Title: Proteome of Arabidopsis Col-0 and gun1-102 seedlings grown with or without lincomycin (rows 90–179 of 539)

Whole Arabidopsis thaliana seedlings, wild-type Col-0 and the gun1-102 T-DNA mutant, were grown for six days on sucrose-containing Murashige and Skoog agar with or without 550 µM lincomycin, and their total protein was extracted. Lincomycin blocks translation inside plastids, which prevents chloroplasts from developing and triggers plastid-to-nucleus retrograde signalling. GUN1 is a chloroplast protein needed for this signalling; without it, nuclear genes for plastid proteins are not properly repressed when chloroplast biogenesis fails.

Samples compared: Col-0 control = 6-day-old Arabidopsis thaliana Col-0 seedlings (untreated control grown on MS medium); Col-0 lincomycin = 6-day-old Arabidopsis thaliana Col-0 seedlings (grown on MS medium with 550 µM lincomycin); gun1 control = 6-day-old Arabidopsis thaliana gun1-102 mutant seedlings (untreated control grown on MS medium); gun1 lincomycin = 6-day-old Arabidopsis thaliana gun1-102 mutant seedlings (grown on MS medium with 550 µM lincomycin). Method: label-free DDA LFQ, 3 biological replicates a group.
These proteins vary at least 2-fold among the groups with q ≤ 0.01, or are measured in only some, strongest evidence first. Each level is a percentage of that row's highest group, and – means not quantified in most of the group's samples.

HEME1 (Uroporphyrinogen decarboxylase 1, chloroplastic): Col-0 control = 100, Col-0 lincomycin = 8, gun1 control = 97, gun1 lincomycin = 8; CHLP (Geranylgeranyl diphosphate reductase, chloroplastic): Col-0 control = 100, Col-0 lincomycin = 10, gun1 control = 100, gun1 lincomycin = 8; PAP4 (Probable plastid-lipid-associated protein 4, chloroplastic): Col-0 control = 100, Col-0 lincomycin = 8, gun1 control = 93, gun1 lincomycin = 7; At5g51010 (Rubredoxin-like superfamily protein): Col-0 control = 100, Col-0 lincomycin = 3, gun1 control = 81, gun1 lincomycin = 3; RPL10 (Large ribosomal subunit protein uL10c): Col-0 control = 100, Col-0 lincomycin = 4, gun1 control = 97, gun1 lincomycin = 4; FTSH2 (ATP-dependent zinc metalloprotease FTSH 2, chloroplastic): Col-0 control = 100, Col-0 lincomycin = 6, gun1 control = 98, gun1 lincomycin = 6; RPL24 (Large ribosomal subunit protein uL24c): Col-0 control = 100, Col-0 lincomycin = –, gun1 control = 73, gun1 lincomycin = 4; GLO2 (Glycolate oxidase 2): Col-0 control = 100, Col-0 lincomycin = 10, gun1 control = 73, gun1 lincomycin = 10; HHL1 (Protein HHL1, chloroplastic): Col-0 control = 97, Col-0 lincomycin = –, gun1 control = 100, gun1 lincomycin = 3; ACR11 (ACT domain-containing protein ACR11): Col-0 control = 100, Col-0 lincomycin = 6, gun1 control = 98, gun1 lincomycin = 8; At1g01080 (At1g01080/T25K16_7): Col-0 control = 100, Col-0 lincomycin = 5, gun1 control = 98, gun1 lincomycin = 5; ZEP (Zeaxanthin epoxidase, chloroplastic): Col-0 control = 96, Col-0 lincomycin = 8, gun1 control = 100, gun1 lincomycin = 9; FBA2 (Fructose-bisphosphate aldolase 2, chloroplastic): Col-0 control = 90, Col-0 lincomycin = 11, gun1 control = 100, gun1 lincomycin = 11; TIC214 (Protein TIC 214): Col-0 control = 100, Col-0 lincomycin = 7, gun1 control = 49, gun1 lincomycin = 5; PSBP1 (Oxygen-evolving enhancer protein 2-1, chloroplastic): Col-0 control = 100, Col-0 lincomycin = 2, gun1 control = 73, gun1 lincomycin = 2; At5g14910 (AT5g14910/F2G14_30): Col-0 control = 100, Col-0 lincomycin = 3, gun1 control = 99, gun1 lincomycin = 3; APE1 (Acclimation of photosynthesis to environment): Col-0 control = 100, Col-0 lincomycin = 7, gun1 control = 92, gun1 lincomycin = 8; TIC62 (Protein TIC 62, chloroplastic): Col-0 control = 100, Col-0 lincomycin = 6, gun1 control = 56, gun1 lincomycin = 11; At1g17220 (Translation initiation factor IF-2, chloroplastic): Col-0 control = 100, Col-0 lincomycin = 5, gun1 control = 99, gun1 lincomycin = 7; GLU1 (Ferredoxin-dependent glutamate synthase 1, chloroplastic/mitochondrial): Col-0 control = 98, Col-0 lincomycin = 13, gun1 control = 100, gun1 lincomycin = 12; rpl2-A (Large ribosomal subunit protein uL2cz/uL2cy): Col-0 control = 100, Col-0 lincomycin = 1, gun1 control = 46, gun1 lincomycin = 3; CURT1A (Protein CURVATURE THYLAKOID 1A, chloroplastic): Col-0 control = 100, Col-0 lincomycin = 9, gun1 control = 76, gun1 lincomycin = 8; CGLD11 (Uncharacterized protein): Col-0 control = 100, Col-0 lincomycin = 4, gun1 control = 47, gun1 lincomycin = 4; LIL3.2 (Light-harvesting complex-like protein 3 isotype 2, chloroplastic): Col-0 control = 100, Col-0 lincomycin = 6, gun1 control = 40, gun1 lincomycin = 6; STR9 (Rhodanese-like domain-containing protein 9, chloroplastic): Col-0 control = 100, Col-0 lincomycin = 2, gun1 control = 21, gun1 lincomycin = 3; RPS10 (Small ribosomal subunit protein uS10c): Col-0 control = 100, Col-0 lincomycin = 9, gun1 control = 84, gun1 lincomycin = 7; CRD1 (Magnesium-protoporphyrin IX monomethyl ester [oxidative] cyclase, chloroplastic): Col-0 control = 100, Col-0 lincomycin = 13, gun1 control = 73, gun1 lincomycin = 13.
EMB86 (Alanine--tRNA ligase, chloroplastic/mitochondrial): Col-0 control = 100, Col-0 lincomycin = 2, gun1 control = 45, gun1 lincomycin = –; LHCA2 (Photosystem I chlorophyll a/b-binding protein 2, chloroplastic): Col-0 control = 100, Col-0 lincomycin = <1, gun1 control = –, gun1 lincomycin = –; CURT1B (Protein CURVATURE THYLAKOID 1B, chloroplastic): Col-0 control = 100, Col-0 lincomycin = 5, gun1 control = 49, gun1 lincomycin = 3; LHB1B1 (Chlorophyll a-b binding protein, chloroplastic): Col-0 control = 100, Col-0 lincomycin = 2, gun1 control = 29, gun1 lincomycin = 1; ADG2 (Glucose-1-phosphate adenylyltransferase large subunit 1, chloroplastic): Col-0 control = 92, Col-0 lincomycin = 10, gun1 control = 100, gun1 lincomycin = 8; AOR (NADPH-dependent alkenal/one oxidoreductase, chloroplastic): Col-0 control = 96, Col-0 lincomycin = 8, gun1 control = 100, gun1 lincomycin = 8; At1g56190 (Phosphoglycerate kinase 2, chloroplastic): Col-0 control = 77, Col-0 lincomycin = 7, gun1 control = 100, gun1 lincomycin = 8; RPS9 (Small ribosomal subunit protein uS9c): Col-0 control = 100, Col-0 lincomycin = <1, gun1 control = –, gun1 lincomycin = <1; RPL27 (Large ribosomal subunit protein bL27c): Col-0 control = 100, Col-0 lincomycin = 2, gun1 control = 29, gun1 lincomycin = –; FFC (Signal recognition particle subunit SRP54, chloroplastic): Col-0 control = 100, Col-0 lincomycin = 10, gun1 control = 98, gun1 lincomycin = 9; NTRC (NADPH-dependent thioredoxin reductase 3): Col-0 control = 100, Col-0 lincomycin = 9, gun1 control = 100, gun1 lincomycin = 8; CHLH (Magnesium-chelatase subunit ChlH, chloroplastic): Col-0 control = 100, Col-0 lincomycin = 8, gun1 control = 95, gun1 lincomycin = 7; RPS16-1 (Small ribosomal subunit protein bS16cy): Col-0 control = 100, Col-0 lincomycin = 4, gun1 control = 67, gun1 lincomycin = 4; PETs (Polyprotein of EF-Ts, chloroplastic): Col-0 control = 85, Col-0 lincomycin = 12, gun1 control = 100, gun1 lincomycin = 12; GAPA1 (Glyceraldehyde-3-phosphate dehydrogenase GAPA1, chloroplastic): Col-0 control = 100, Col-0 lincomycin = 4, gun1 control = 38, gun1 lincomycin = 4; NIA2 (Nitrate reductase [NADH] 2): Col-0 control = 100, Col-0 lincomycin = 9, gun1 control = 84, gun1 lincomycin = 11; PGMP (Phosphoglucomutase, chloroplastic): Col-0 control = 88, Col-0 lincomycin = 12, gun1 control = 100, gun1 lincomycin = 12; At5g47190 (Large ribosomal subunit protein bL19cy): Col-0 control = 85, Col-0 lincomycin = 3, gun1 control = 100, gun1 lincomycin = 2; PGK1 (Phosphoglycerate kinase 1, chloroplastic): Col-0 control = 100, Col-0 lincomycin = 11, gun1 control = 60, gun1 lincomycin = 12; RAF1.1 (Rubisco accumulation factor 1.1, chloroplastic): Col-0 control = 87, Col-0 lincomycin = 8, gun1 control = 100, gun1 lincomycin = 7; LPA3 (Protein LPA3): Col-0 control = 100, Col-0 lincomycin = 9, gun1 control = 73, gun1 lincomycin = 8; At3g15360 (Thioredoxin M4, chloroplastic): Col-0 control = 100, Col-0 lincomycin = 9, gun1 control = 51, gun1 lincomycin = 6; ALB3 (Inner membrane protein ALBINO3, chloroplastic): Col-0 control = 87, Col-0 lincomycin = 11, gun1 control = 100, gun1 lincomycin = 10; HEMC (Porphobilinogen deaminase, chloroplastic): Col-0 control = 91, Col-0 lincomycin = 16, gun1 control = 100, gun1 lincomycin = 16; RPL12C/RPL12A (Large ribosomal subunit protein bL12cx): Col-0 control = 68, Col-0 lincomycin = 11, gun1 control = 100, gun1 lincomycin = 9; SHM1 (Serine hydroxymethyltransferase 1, mitochondrial): Col-0 control = 100, Col-0 lincomycin = 14, gun1 control = 72, gun1 lincomycin = 13; petC (Cytochrome b6-f complex iron-sulfur subunit, chloroplastic): Col-0 control = 100, Col-0 lincomycin = 3, gun1 control = 40, gun1 lincomycin = 2.
At1g03680 (Thioredoxin M1, chloroplastic): Col-0 control = 82, Col-0 lincomycin = 4, gun1 control = 100, gun1 lincomycin = 4; CYP37 (Peptidyl-prolyl cis-trans isomerase CYP37, chloroplastic): Col-0 control = 84, Col-0 lincomycin = 6, gun1 control = 100, gun1 lincomycin = 9; RPL11 (Large ribosomal subunit protein uL11c): Col-0 control = 100, Col-0 lincomycin = 9, gun1 control = 89, gun1 lincomycin = 7; GLO1 (Glycolate oxidase 1): Col-0 control = 100, Col-0 lincomycin = 8, gun1 control = 59, gun1 lincomycin = 7; TKL-1 (Transketolase-1, chloroplastic): Col-0 control = 100, Col-0 lincomycin = 19, gun1 control = 91, gun1 lincomycin = 20; GGAT1 (Glutamate--glyoxylate aminotransferase 1): Col-0 control = 100, Col-0 lincomycin = 14, gun1 control = 70, gun1 lincomycin = 15; ENH1 (Rubredoxin family protein): Col-0 control = 100, Col-0 lincomycin = 6, gun1 control = 56, gun1 lincomycin = 8; HCF101 (Fe-S cluster assembly factor HCF101, chloroplastic): Col-0 control = 100, Col-0 lincomycin = 5, gun1 control = 88, gun1 lincomycin = 4; GBSS1 (Granule-bound starch synthase 1, chloroplastic/amyloplastic): Col-0 control = 100, Col-0 lincomycin = 9, gun1 control = 57, gun1 lincomycin = 8; STIC2 (Nucleoid-associated protein At2g24020, chloroplastic): Col-0 control = 52, Col-0 lincomycin = 13, gun1 control = 100, gun1 lincomycin = 12; At2g42690 (Phospholipase A1-IIdelta): Col-0 control = 100, Col-0 lincomycin = 5, gun1 control = –, gun1 lincomycin = –; FTSH8 (ATP-dependent zinc metalloprotease FTSH 8, chloroplastic): Col-0 control = 100, Col-0 lincomycin = 9, gun1 control = 68, gun1 lincomycin = 6; AMY3 (Alpha-amylase 3, chloroplastic): Col-0 control = 86, Col-0 lincomycin = 15, gun1 control = 100, gun1 lincomycin = 16; CHLD (Magnesium-chelatase subunit ChlD, chloroplastic): Col-0 control = 100, Col-0 lincomycin = 20, gun1 control = 67, gun1 lincomycin = 16; At5g08650 (Translation factor GUF1 homolog, chloroplastic): Col-0 control = 100, Col-0 lincomycin = 11, gun1 control = 51, gun1 lincomycin = 10; DEGP2 (Protease Do-like 2, chloroplastic): Col-0 control = 84, Col-0 lincomycin = 14, gun1 control = 100, gun1 lincomycin = 12; CHLG (Chlorophyll synthase, chloroplastic): Col-0 control = 100, Col-0 lincomycin = 11, gun1 control = –, gun1 lincomycin = 11; CYP38 (Peptidyl-prolyl cis-trans isomerase CYP38, chloroplastic): Col-0 control = 100, Col-0 lincomycin = 4, gun1 control = 77, gun1 lincomycin = 5; RRF (Ribosome-recycling factor, chloroplastic): Col-0 control = 80, Col-0 lincomycin = 19, gun1 control = 100, gun1 lincomycin = 17; HEME2 (Uroporphyrinogen decarboxylase 2, chloroplastic): Col-0 control = 100, Col-0 lincomycin = 19, gun1 control = 93, gun1 lincomycin = 18; FBA1 (Fructose-bisphosphate aldolase 1, chloroplastic): Col-0 control = 100, Col-0 lincomycin = 19, gun1 control = 98, gun1 lincomycin = 15; PAB (Protein IN CHLOROPLAST ATPASE BIOGENESIS, chloroplastic): Col-0 control = 100, Col-0 lincomycin = 4, gun1 control = –, gun1 lincomycin = 5; YCF54 (Protein YCF54, chloroplastic): Col-0 control = 81, Col-0 lincomycin = 10, gun1 control = 100, gun1 lincomycin = 10; ATP1 (Probable pterin-4-alpha-carbinolamine dehydratase, chloroplastic): Col-0 control = 80, Col-0 lincomycin = 13, gun1 control = 100, gun1 lincomycin = 12; DHAR3 (Glutathione S-transferase DHAR3, chloroplastic): Col-0 control = 87, Col-0 lincomycin = 19, gun1 control = 100, gun1 lincomycin = 15; At4g00585 (Transmembrane protein): Col-0 control = 11, Col-0 lincomycin = 100, gun1 control = 4, gun1 lincomycin = 95; DIT1 (Dicarboxylate transporter 1, chloroplastic): Col-0 control = 100, Col-0 lincomycin = 12, gun1 control = 83, gun1 lincomycin = 12.
RPL18 (Large ribosomal subunit protein uL18c): Col-0 control = 100, Col-0 lincomycin = 4, gun1 control = 64, gun1 lincomycin = 4; CHLI2 (Magnesium-chelatase subunit ChlI-2, chloroplastic): Col-0 control = 71, Col-0 lincomycin = 18, gun1 control = 100, gun1 lincomycin = 23; CYFBP (Fructose-1,6-bisphosphatase, cytosolic): Col-0 control = 100, Col-0 lincomycin = 15, gun1 control = 99, gun1 lincomycin = 15; TIG (Trigger factor-like protein TIG, Chloroplastic): Col-0 control = 96, Col-0 lincomycin = 20, gun1 control = 100, gun1 lincomycin = 19; MET1 (Protein MET1, chloroplastic): Col-0 control = 100, Col-0 lincomycin = 7, gun1 control = 41, gun1 lincomycin = 6; SCY1 (Preprotein translocase subunit SCY1, chloroplastic): Col-0 control = 100, Col-0 lincomycin = 3, gun1 control = 44, gun1 lincomycin = 6; CHLI1 (Magnesium-chelatase subunit ChlI-1, chloroplastic): Col-0 control = 91, Col-0 lincomycin = 24, gun1 control = 100, gun1 lincomycin = 24; GER3 (Germin-like protein subfamily 3 member 3): Col-0 control = 100, Col-0 lincomycin = 8, gun1 control = –, gun1 lincomycin = 7; accD (Acetyl-coenzyme A carboxylase carboxyl transferase subunit beta, chloroplastic): Col-0 control = 85, Col-0 lincomycin = 12, gun1 control = 100, gun1 lincomycin = 14.